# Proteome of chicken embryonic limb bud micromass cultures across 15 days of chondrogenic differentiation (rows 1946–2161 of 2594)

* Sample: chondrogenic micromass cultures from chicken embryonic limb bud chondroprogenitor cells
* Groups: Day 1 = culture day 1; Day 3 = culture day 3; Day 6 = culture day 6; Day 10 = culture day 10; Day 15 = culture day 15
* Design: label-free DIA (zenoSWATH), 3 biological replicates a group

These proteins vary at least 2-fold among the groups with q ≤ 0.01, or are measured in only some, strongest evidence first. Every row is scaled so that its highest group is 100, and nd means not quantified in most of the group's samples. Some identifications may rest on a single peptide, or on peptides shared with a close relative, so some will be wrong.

| Symbol | Accession | Description | Day 1 | Day 3 | Day 6 | Day 10 | Day 15 |
| --- | --- | --- | --- | --- | --- | --- | --- |
| LOC100857622 | A0A3Q3B0X4 | EXPERA domain-containing protein | 48 | 78 | 80 | 100 | 82 |
| DIMT1 | E1C0U9 | rRNA adenine N(6)-methyltransferase | 100 | 60 | 54 | 54 | 33 |
| RBKS | F1N8A7 | Ribokinase | 46 | 78 | 100 | 84 | 94 |
| CANT1 | A0A3Q3ASX6 | Uncharacterized protein | 40 | 42 | 46 | 100 | 72 |
| B-F-S-b2m01 | Q6L754 | Beta-2-microglobulin | 33 | 49 | 48 | 64 | 100 |
| FAM192A | E1BUS4 | FAM192A_Fyv6_N domain-containing protein | 100 | 28 | nd | nd | nd |
| LOC396380 | F1NQS2 | Glutathione transferase | 39 | 71 | 100 | 80 | 77 |
| A0A3Q2UE34 | A0A3Q2UE34 | AIRS_C domain-containing protein | 100 | 77 | 55 | 45 | 47 |
| FTD | A0A3S5ZPH2 | Ferritin | nd | nd | 25 | 100 | 54 |
| ERG | A0A1D5P6W0 | Transcriptional regulator Erg | 100 | 74 | nd | 39 | 93 |
| FNDC1 | F1NSG1 | Uncharacterized protein | nd | 27 | 75 | nd | 100 |
| BNIP3L | Q5ZLK0 | Uncharacterized protein | 90 | 32 | 100 | nd | nd |
| MOSPD2 | F1NHN4 | Uncharacterized protein | 44 | 61 | 68 | 75 | 100 |
| RASAL3 | A0A1D5PRI0 | Uncharacterized protein | 100 | 38 | 32 | 52 | nd |
| MTRF1L | F1NW58 | RF_PROK_I domain-containing protein | 100 | 70 | 26 | 47 | nd |
| UHRF2 | F1NS44 | RING-type E3 ubiquitin transferase | 100 | 88 | 53 | 41 | 65 |
| MAPKAPK2 | F1NCY7 | Non-specific serine/threonine protein kinase | 90 | 100 | 80 | 42 | 50 |
| CDC23 | A0A1L1RXQ1 | TPR_REGION domain-containing protein | 92 | 100 | 71 | 58 | 49 |
| ACADSB | A0A1D5P6J0 | Uncharacterized protein | 100 | 78 | 71 | 61 | 45 |
| SCFD1 | F1NH65 | Uncharacterized protein | 100 | 44 | 57 | 63 | 52 |
| RCL1 | E1C1K6 | Uncharacterized protein | 100 | 64 | 50 | 46 | 52 |
| DNAJB14 | F1P414 | J domain-containing protein | 100 | 59 | 29 | 45 | nd |
| TRIP12 | A0A1D5PCA7 | E3 ubiquitin-protein ligase TRIP12 | 100 | 66 | 48 | 50 | 51 |
| A0A3Q2TSX7 | A0A3Q2TSX7 | Dynein axonemal-associated protein 1 | 32 | 62 | nd | 100 | 96 |
| AAMDC | A0A1D5NUM3 | Uncharacterized protein | 41 | 84 | 100 | 63 | 27 |
| FBLIM1 | E1C4X1 | Uncharacterized protein | 100 | 90 | 49 | 61 | 33 |
| MGMT | A0A1D5PVC3 | 6-O-methylguanine-DNA methyltransferase | 97 | 50 | 32 | 100 | 76 |
| EYA3 | A0A3Q2UIM0 | Eyes absent homolog | 100 | 89 | 83 | 73 | 38 |
| DPY19L1 | A0A1D5NWS3 | Uncharacterized protein | 66 | 100 | 88 | 71 | 48 |
| MYO1E | F1P4D9 | Uncharacterized protein | 50 | 54 | 78 | 92 | 100 |
| SMG5 | A0A1D5PME4 | PINc domain-containing protein | 100 | 60 | 61 | 64 | 39 |
| OLFM3 | E1BUB7 | Olfactomedin-like domain-containing protein | nd | nd | 34 | 100 | 23 |
| GEM | A0A1D5PHS5 | Uncharacterized protein | 30 | 49 | 49 | 100 | 27 |
| ACBD7 | A0A3Q2UCP8 | ACB domain-containing protein | nd | nd | 40 | 62 | 100 |
| UBE2V2 | A0A1L1RZV0 | Ubiquitin-conjugating enzyme E2 variant 2 | 42 | 55 | 72 | 81 | 100 |
| GCC2 | F1P4P9 | GRIP domain-containing protein | 50 | 53 | 63 | 98 | 100 |
| A0A1D5PMZ2 | A0A1D5PMZ2 | TPR_REGION domain-containing protein | 47 | 83 | 91 | 98 | 100 |
| ITPKC | A0A3Q2UD35 | Kinase | 29 | 57 | 80 | 55 | 100 |
| A0A3Q2U901 | A0A3Q2U901 | XRCC1_N domain-containing protein | 100 | 68 | 49 | 45 | 33 |
| CIAO1 | A0A1D5PN77 | Probable cytosolic iron-sulfur protein assembly protein CIAO1 | 100 | 51 | 56 | 41 | nd |
| CMTR1 | F1NAT2 | Cap-specific mRNA (nucleoside-2'-O-)-methyltransferase 1 | 93 | 100 | 75 | 48 | 49 |
| PNPLA8 | E1BVG7 | PNPLA domain-containing protein | 47 | 57 | 60 | 84 | 100 |
| NOL12 | F1NCS7 | Nucleolar protein 12 | 100 | 55 | nd | 35 | nd |
| C8H1orf27 | A0A1D5P804 | Protein odr-4 homolog | 46 | 73 | 71 | 92 | 100 |
| ATXN3L | A0A3Q2U0D7 | Ubiquitinyl hydrolase 1 | 70 | 40 | 76 | 76 | 100 |
| ANKRD13A | A0A1D5PWU4 | Uncharacterized protein | 70 | 95 | 100 | 30 | 62 |
| MRPL35 | F1NNI8 | 39S ribosomal protein L35, mitochondrial | 69 | 61 | 57 | 100 | 34 |
| COBLL1 | A0A1D5NZZ9 | Cobl domain-containing protein | 100 | 59 | 35 | 42 | 41 |
| MAP2 | A0A3Q2U4G6 | Microtubule-associated protein | 100 | 98 | 49 | 78 | 72 |
| ELOVL5 | E3VVZ8 | Elongation of very long chain fatty acids protein 5 | 99 | 100 | 71 | 48 | 55 |
| LOC112531384 | A0A3Q3AMS8 | AAA_lid_3 domain-containing protein | 100 | 55 | 43 | 47 | 50 |
| HECTD4 | A0A1D5PE05 | HECT domain-containing protein | 100 | 62 | 49 | 27 | nd |
| ARIH1 | A0A1D5PH50 | RBR-type E3 ubiquitin transferase | 100 | 38 | 48 | 37 | 36 |
| MAP7D1 | F1NYV3 | Uncharacterized protein | 100 | 67 | 30 | 44 | 43 |
| KCNAB2 | A0A1D5NZT5 | K(+) channel subunit beta-2 | 51 | 99 | 100 | 65 | 46 |
| RBM27 | F1NM59 | Uncharacterized protein | 100 | 52 | 32 | 68 | 56 |
| SLC38A2 | A0A3Q2U4T5 | Sodium-coupled neutral amino acid transporter 2 | 53 | 43 | 25 | 100 | 52 |
| PACSIN3 | A0A3Q2TZM7 | Uncharacterized protein | 43 | 71 | 71 | 100 | 55 |
| SUGP1 | A0A1D5P6Z4 | Uncharacterized protein | 100 | 39 | 29 | 31 | 29 |
| F1NJ24 | F1NJ24 | P-type Cu(+) transporter | 38 | 44 | 60 | 100 | 80 |
| NUP160 | A0A1D5NV85 | Uncharacterized protein | 100 | 55 | 54 | 58 | 46 |
| MGRN1 | A0A1D5PJI2 | RING-type domain-containing protein | 77 | 96 | 100 | 44 | 46 |
| MIA2 | A0A1D5PD53 | Uncharacterized protein | 82 | 48 | 44 | 82 | 100 |
| TBX15 | F1NA14 | Uncharacterized protein | 73 | 100 | 95 | 44 | nd |
| ChALK5 | Q06900 | Receptor protein serine/threonine kinase | 51 | 39 | 41 | 65 | 100 |
| ACLY | F1P269 | ATP-citrate synthase | 76 | 100 | 49 | 60 | 40 |
| ITSN1 | A0A1D5P467 | Uncharacterized protein | 44 | 91 | 76 | 100 | 97 |
| TAF15 | E1BT66 | Uncharacterized protein | 100 | 89 | 56 | 47 | 43 |
| RNF2 | A0A1D5P1F4 | E3 ubiquitin-protein ligase RING2 | 100 | 61 | 42 | 39 | nd |
| CEP170 | A0A3Q3A3I9 | FHA domain-containing protein | 100 | 70 | 42 | 45 | 58 |
| NUB1 | E1BZ00 | Uncharacterized protein | 42 | 47 | 62 | 97 | 100 |
| ANK2 | A0A1D5P124 | Uncharacterized protein | 70 | 100 | 60 | 47 | 35 |
| ECI2 | A0A1D5PNC5 | ACB domain-containing protein | 48 | 32 | 70 | 72 | 100 |
| GNA11 | Q5F3B5 | Uncharacterized protein | 49 | 70 | 81 | 79 | 100 |
| QPCTL | A0A3Q2UI72 | Glutaminyl-peptide cyclotransferase | 37 | 61 | 78 | 63 | 100 |
| TIMELESS | A0A1D5NWE2 | TIMELESS domain-containing protein | 100 | 85 | 45 | 33 | 32 |
| KPNA6 | F7B5S0 | Importin subunit alpha | 100 | 39 | 30 | 57 | 70 |
| ZFR2 | F1NLI6 | DZF domain-containing protein | 100 | 61 | 63 | 52 | 36 |
| TLN2 | A0A1L1RXT6 | Uncharacterized protein | 100 | 88 | 72 | 66 | 46 |
| PTMA | A0A1D5PPP9 | Uncharacterized protein | 100 | 86 | 37 | 34 | 33 |
| FRK | E1C2F6 | Tyrosine-protein kinase | 76 | 100 | 100 | 74 | 29 |
| SRXN1 | A0A3Q2UDS8 | Sulfiredoxin | 61 | 45 | 82 | 100 | nd |
| NAPG | E1BWS2 | Uncharacterized protein | 100 | 38 | 44 | 54 | 66 |
| SPECC1 | E1BVU7 | Uncharacterized protein | 34 | 32 | 30 | 91 | 100 |
| NDUFAF5 | E1C306 | Methyltransf_11 domain-containing protein | 100 | 33 | nd | 84 | nd |
| CALB2 | R4GHZ6 | Calretinin | nd | 51 | 100 | 57 | 41 |
| ROR1 | F1NML5 | Uncharacterized protein | 45 | 97 | 100 | 66 | 51 |
| RAD23A | A0A1D5P2K1 | UV excision repair protein RAD23 | 50 | 75 | 75 | 86 | 100 |
| ZC3H14 | F1NTY0 | Zinc finger CCCH domain-containing protein 14 | 100 | 43 | 32 | 36 | nd |
| SMIM7 | A0A1D5PDZ8 | Uncharacterized protein | 68 | 31 | 100 | 83 | 89 |
| LRPPRC | F1NGU3 | Uncharacterized protein | 100 | 76 | 59 | 49 | 65 |
| RPS16 | R4GGJ0 | Uncharacterized protein | 86 | 100 | 49 | 92 | 84 |
| CCDC173 | A0A3Q2UF04 | TPH domain-containing protein | 100 | 43 | nd | 49 | 64 |
| SRP68 | F1P0P4 | Signal recognition particle subunit SRP68 | 100 | 41 | 52 | 62 | 80 |
| MRPS33 | R4GM73 | Uncharacterized protein | 100 | 58 | nd | 51 | 44 |
| AAAS | A0A1L1RQM9 | WD_REPEATS_REGION domain-containing protein | 100 | 61 | 59 | 55 | 48 |
| PPA2 | A0A1D5PM39 | Inorganic diphosphatase | 68 | 45 | 100 | 67 | 93 |
| MAD1L1 | E1BRU0 | Uncharacterized protein | 100 | 51 | 43 | 51 | 54 |
| MRPS28 | A0A1D5NTX4 | Uncharacterized protein | 100 | 70 | 39 | 63 | 52 |
| UBE2D3 | Q5ZL59 | UBC core domain-containing protein | 100 | 71 | 46 | 70 | 63 |
| EPHA2 | F1NJX6 | Receptor protein-tyrosine kinase | 85 | 100 | 68 | 55 | 42 |
| ATAD2B | A0A1D5PXZ4 | Bromo domain-containing protein | 100 | 67 | 39 | 39 | nd |
| SH2B3 | A0A3Q3B1R1 | Uncharacterized protein | 26 | 91 | 100 | 64 | nd |
| KIAA1468 | F1NQF9 | LisH domain-containing protein | 88 | 42 | 59 | 83 | 100 |
| LPCAT2 | A0A1L1RIZ2 | Uncharacterized protein | 66 | 48 | 52 | 73 | 100 |
| ARFIP1 | A0A1D5P997 | AH domain-containing protein | 88 | 70 | 45 | 100 | 97 |
| IER3IP1 | A0A1D5PTS3 | Immediate early response 3-interacting protein 1 | 70 | 45 | 63 | 71 | 100 |
| CBX6 | A0A1D5PER3 | Chromo domain-containing protein | 38 | 100 | 50 | nd | nd |
| aldolase | Q92007 | Fructose-bisphosphate aldolase | 53 | 64 | 100 | 46 | 41 |
| NT5E | F1NZT4 | Ecto-5'-nucleotidase | nd | nd | 26 | 100 | 54 |
| ENPEP | A0A1D5PAZ7 | Aminopeptidase | 33 | 43 | 100 | 66 | 41 |
| PANK1 | A0A1D5P2V3 | Uncharacterized protein | 100 | 60 | nd | 28 | nd |
| CTDP1 | A0A1D5PEM7 | RNA polymerase II subunit A C-terminal domain phosphatase | 100 | 73 | 76 | 50 | 38 |
| NCOA5 | E1C9I7 | RRM domain-containing protein | 98 | 100 | 74 | 63 | 47 |
| CWC25 | E1BYR4 | Cir_N domain-containing protein | 100 | 59 | 29 | 54 | 64 |
| BNIP2 | F1NEC1 | CRAL-TRIO domain-containing protein | 33 | 47 | 58 | 81 | 100 |
| AP3B2 | A0A1D5PWA7 | AP-3 complex subunit beta | 58 | 100 | 77 | 38 | 31 |
| A0A1D5P662 | A0A1D5P662 | DNA helicase | 97 | 100 | 79 | 38 | nd |
| PLA2R1 | E1C5Y7 | Uncharacterized protein | 53 | 88 | 51 | 100 | 38 |
| MRPL43 | Q5ZHT5 | L51_S25_CI-B8 domain-containing protein | 92 | 66 | 100 | 68 | 37 |
| E1BSR5 | E1BSR5 | PWI domain-containing protein | 100 | 41 | 42 | 46 | 56 |
| PHF10 | A0A1D5NX83 | PHD finger protein 10 | 100 | 61 | 54 | 28 | 38 |
| RWDD4 | A0A3Q2U5R5 | RWD domain-containing protein | 76 | 93 | 37 | 91 | 100 |
| C10orf2 | H9L0S8 | SF4 helicase domain-containing protein | 100 | 97 | 30 | nd | nd |
| OPA3 | A0A3Q2U8I0 | Uncharacterized protein | 100 | 58 | 35 | 56 | 48 |
| TBC1D13 | A0A1D5PZ78 | Rab-GAP TBC domain-containing protein | 100 | 52 | 41 | 33 | 52 |
| NUMB | A0A1D5NU12 | Protein numb homolog | 49 | 51 | 59 | 100 | 82 |
| SEPTIN8 | A0A1D5PIY2 | Septin | 50 | 45 | 60 | 81 | 100 |
| JAM3 | A0A3Q2UHS1 | Uncharacterized protein | 77 | 100 | 91 | 64 | 49 |
| NELFA | Q5F3Y7 | HDAg domain-containing protein | 100 | 60 | 86 | 49 | 39 |
| E1BRT8 | E1BRT8 | Lysine demethylase 2B | 100 | 79 | 55 | 50 | 31 |
| NR2F2 | A0A3Q2UN56 | COUP transcription factor 2 | 100 | 42 | 35 | nd | nd |
| LUC7L2 | Q5ZLW7 | Uncharacterized protein | 100 | 79 | 39 | 57 | 52 |
| AGPAT4 | E1BY49 | PlsC domain-containing protein | 53 | 33 | 97 | 100 | 92 |
| CTSO | Q5ZMK0 | Pept_C1 domain-containing protein | 42 | 66 | 100 | 48 | 89 |
| PPIP5K2 | A0A1D5P1M9 | Inositol hexakisphosphate and diphosphoinositol-pentakisphosphate kinase | 91 | 100 | 82 | 66 | 47 |
| LOC107050992 | A0A3Q2TYI6 | 2Fe-2S ferredoxin-type domain-containing protein | 35 | 58 | 100 | 75 | 86 |
| ETFRF1 | E1BTS3 | Uncharacterized protein | 31 | 44 | 58 | 81 | 100 |
| TLCD1 | A0A452J7R7 | TLC domain-containing protein 1 | 36 | 39 | 54 | 60 | 100 |
| DMD | A0A1D5P9A8 | Uncharacterized protein | 47 | 57 | 65 | 100 | 65 |
| MRPL9 | A0A1D5PRM3 | 39S ribosomal protein L9, mitochondrial | 100 | 57 | 44 | 56 | 41 |
| SRSF4 | A0A3Q2UIV1 | Uncharacterized protein | 100 | 94 | 72 | 87 | 42 |
| Itga5 | X2C5I8 | Integrin alpha 5 | 68 | 100 | 49 | 83 | 78 |
| SRPK1 | A0A1D5PFV9 | Protein kinase domain-containing protein | 89 | 100 | 68 | 74 | 40 |
| ND5 | A0A343CUF7 | NADH-ubiquinone oxidoreductase chain 5 | 100 | 78 | 96 | 57 | 49 |
| SHCBP1 | F1NT27 | Beta_helix domain-containing protein | 100 | 59 | nd | 34 | nd |
| SOS1 | A0A1D5PEZ2 | Uncharacterized protein | 100 | 45 | 26 | nd | nd |
| PI4K2A | F1NCQ1 | Phosphatidylinositol 4-kinase type 2 | 71 | 56 | 39 | 98 | 100 |
| FAM134C | A0A3Q2UKZ0 | RETREG1-3/ARL6IP-like N-terminal reticulon-homology domain-containing protein | 100 | 44 | 46 | 36 | 41 |
| TNKS1BP1 | A0A3Q2U400 | Tankyrase_bdg_C domain-containing protein | 100 | 32 | 66 | 52 | 51 |
| SLC2A13 | A0A1D5PZF7 | MFS domain-containing protein | 27 | 70 | 70 | nd | 100 |
| STARD13 | A0A3Q2U0A0 | Uncharacterized protein | 28 | nd | 29 | 100 | nd |
| A0A3Q2TUG0 | A0A3Q2TUG0 | cwf21 domain-containing protein | 100 | 37 | 38 | nd | nd |
| CA9 | F1NIF0 | Carbonic anhydrase | 47 | 100 | 74 | 52 | 40 |
| A0A1D5PZ75 | A0A1D5PZ75 | Sulfite oxidase | 79 | 73 | 98 | 100 | 49 |
| LGALS3 | A0A1D5PQI1 | Galectin | nd | 30 | 30 | 100 | 88 |
| LOC101750690 | A0A3Q2U4V3 | Tryptophanyl-tRNA synthetase | 100 | 33 | 43 | nd | nd |
| ZNF618 | A0A1D5NYK6 | Uncharacterized protein | 100 | 52 | 36 | 50 | nd |
| ATG16L2 | A0A1D5PIC1 | WD_REPEATS_REGION domain-containing protein | 35 | 69 | 88 | 100 | 95 |
| MOB2 | A0A1D5P6C3 | Uncharacterized protein | 43 | 52 | 97 | 87 | 100 |
| INSR | A0A1D5P6T3 | Tyrosine-protein kinase receptor | 90 | 100 | 44 | 40 | nd |
| A0A1D5PDV1 | A0A1D5PDV1 | Transportin 3 | 100 | 100 | 80 | 49 | 44 |
| METTL3 | A0A1L1RJR6 | Uncharacterized protein | 73 | 96 | 100 | 52 | 47 |
| RRP9 | A0A1D5NYZ0 | WD_REPEATS_REGION domain-containing protein | 100 | 86 | 70 | 44 | 54 |
| TRAPPC11 | E1C4H1 | Trafficking protein particle complex subunit 11 | 50 | 71 | 87 | 100 | 87 |
| CISD1 | F1NG44 | ZnF_CDGSH domain-containing protein | 88 | 100 | 84 | 48 | 49 |
| CDK12 | E1BUG0 | Protein kinase domain-containing protein | 100 | 72 | 65 | 53 | 36 |
| AMDHD2 | F1P5J8 | N-acetylglucosamine-6-phosphate deacetylase | 47 | 74 | 100 | 67 | 70 |
| ESF1 | Q5ZK50 | NUC153 domain-containing protein | 100 | 46 | 41 | 47 | 62 |
| C13H5orf15 | Q5ZKU9 | Keratinocyte-associated transmembrane protein 2 | 65 | 66 | 29 | 100 | 53 |
| STIM2 | F1NIK8 | SAM domain-containing protein | 100 | 45 | 32 | 45 | 70 |
| A0A1L1RMI5 | A0A1L1RMI5 | Death inducer-obliterator 1 | 100 | 75 | 78 | 44 | 39 |
| TLK1 | A0A1D5PFE5 | Protein kinase domain-containing protein | 100 | 87 | 57 | 56 | 33 |
| PARVA | F1P5V9 | Uncharacterized protein | 100 | 49 | 64 | 58 | 46 |
| SLC35E1 | F1NE93 | TPT domain-containing protein | 74 | 100 | 96 | 71 | 40 |
| RCJMB04_4h22 | Q5F3X9 | Protein kinase domain-containing protein | 100 | 73 | 40 | 62 | 34 |
| WBP2 | E1BVI4 | GRAM domain-containing protein | 86 | nd | 38 | 91 | 100 |
| SSBP2 | F1NTD5 | Single-stranded DNA-binding protein 3 | 100 | 58 | 53 | nd | nd |
| BCL7B | A0A1D5P4I6 | Uncharacterized protein | 97 | 100 | 74 | 46 | 36 |
| KIF21A | A0A1D5PLP9 | Uncharacterized protein | 100 | 70 | 59 | 66 | 37 |
| PAK1 | E1BS97 | Non-specific serine/threonine protein kinase | 100 | 47 | 50 | 55 | 52 |
| FAM151B | F1ND62 | Uncharacterized protein | 45 | 56 | 100 | 47 | 35 |
| ACTG2 | A0A3Q3AWV3 | Actin, gamma-enteric smooth muscle | 100 | 53 | 68 | 62 | 35 |
| ACAA1 | F1NB64 | Uncharacterized protein | 100 | 41 | 39 | 38 | 30 |
| ATP6V1C1 | A0A1D5PA09 | V-type proton ATPase subunit C | 61 | 44 | 55 | 76 | 100 |
| A0A3Q3AT23 | A0A3Q3AT23 | SAP domain-containing protein | 100 | 34 | 34 | nd | 41 |
| CRTAP | Q6JHU5 | Cartilage-associated protein | 51 | 49 | 55 | 100 | 93 |
| ELP4 | A0A3Q2TTU7 | Elongator complex protein 4 | 100 | 71 | 28 | 73 | 76 |
| PPP1R12A | A0A1D5NU36 | Protein phosphatase 1 regulatory subunit | 100 | 50 | 48 | 63 | 96 |
| SLC39A10 | F1NP59 | Uncharacterized protein | 100 | 50 | 29 | nd | nd |
| CMSS1 | A0A1D5PES1 | Uncharacterized protein | 100 | 89 | 35 | 59 | 53 |
| TXLNA | A0A3Q3B2W9 | Uncharacterized protein | 100 | 81 | 37 | 74 | 60 |
| ARL8BL | A0A1D5NTX3 | ADP-ribosylation factor-like 8B-like | 37 | 47 | 68 | 59 | 100 |
| A0A3Q2UFU4 | A0A3Q2UFU4 | Uncharacterized protein | 100 | 28 | nd | nd | nd |
| FCF1 | A0A1L1RUD3 | PINc domain-containing protein | 100 | 72 | 41 | 53 | 40 |
| UBE2J1 | A0A1L1RND8 | UBC core domain-containing protein | 42 | 37 | 35 | 68 | 100 |
| ECHDC3 | A0A1L1RNJ2 | Uncharacterized protein | 100 | 70 | 61 | 45 | 45 |
| NFATC3 | A0A1D5P8S9 | RHD domain-containing protein | 40 | 64 | 100 | 65 | 33 |
| A0A3Q2U257 | A0A3Q2U257 | CHDCT2 domain-containing protein | 100 | 46 | 50 | nd | nd |
| RPL35 | A0A1D5PFV4 | 60S ribosomal protein L35 | 46 | 98 | 96 | 94 | 100 |
| UBR7 | Q5ZMN4 | UBR-type domain-containing protein | 100 | 84 | 59 | 48 | 48 |
| BCKDHA | A0A1D5NUJ3 | 2-oxoisovalerate dehydrogenase subunit alpha | 100 | 81 | 53 | 49 | 47 |
| ARID4A | Q1G7H0 | ARID domain-containing protein | 100 | 37 | nd | nd | nd |
| NOA1 | A0A1D5PIQ9 | G domain-containing protein | 100 | 64 | 59 | 45 | 43 |
| MRPL16 | A0A1D5PX13 | 39S ribosomal protein L16, mitochondrial | 100 | 84 | 87 | 70 | 48 |
| AADAC | F1NBC2 | Uncharacterized protein | nd | nd | 40 | 67 | 100 |
| DPYS | A0A1D5PMN7 | Amidohydro-rel domain-containing protein | nd | 100 | 42 | 77 | 84 |
| ARHGAP24 | A0A3Q2TW29 | Uncharacterized protein | 41 | 100 | 66 | nd | nd |
| CPSF4 | E1BV31 | Cleavage and polyadenylation specificity factor subunit 4 | 100 | 84 | 92 | 53 | 36 |
| RPB6 | Q9PT88 | DNA-directed RNA polymerase II subunit F | 100 | 77 | 42 | 83 | 50 |
| ALDH3A2 | F1NH33 | Aldehyde dehydrogenase | 49 | 78 | 83 | 81 | 100 |
| ADPRH | F1NSK8 | Uncharacterized protein | nd | nd | 47 | 65 | 100 |
| ANAPC5 | F1NK93 | Anaphase-promoting complex subunit 5 | 100 | 57 | 54 | 39 | nd |
| GDAP2 | A0A3Q2UFG1 | Macro domain-containing protein | 100 | nd | nd | 31 | nd |
| ACTR3B | F1NW48 | Uncharacterized protein | 77 | 48 | 100 | 67 | 80 |
| FAM126A | A0A1D5NUN4 | Hyccin | 100 | nd | nd | nd | 32 |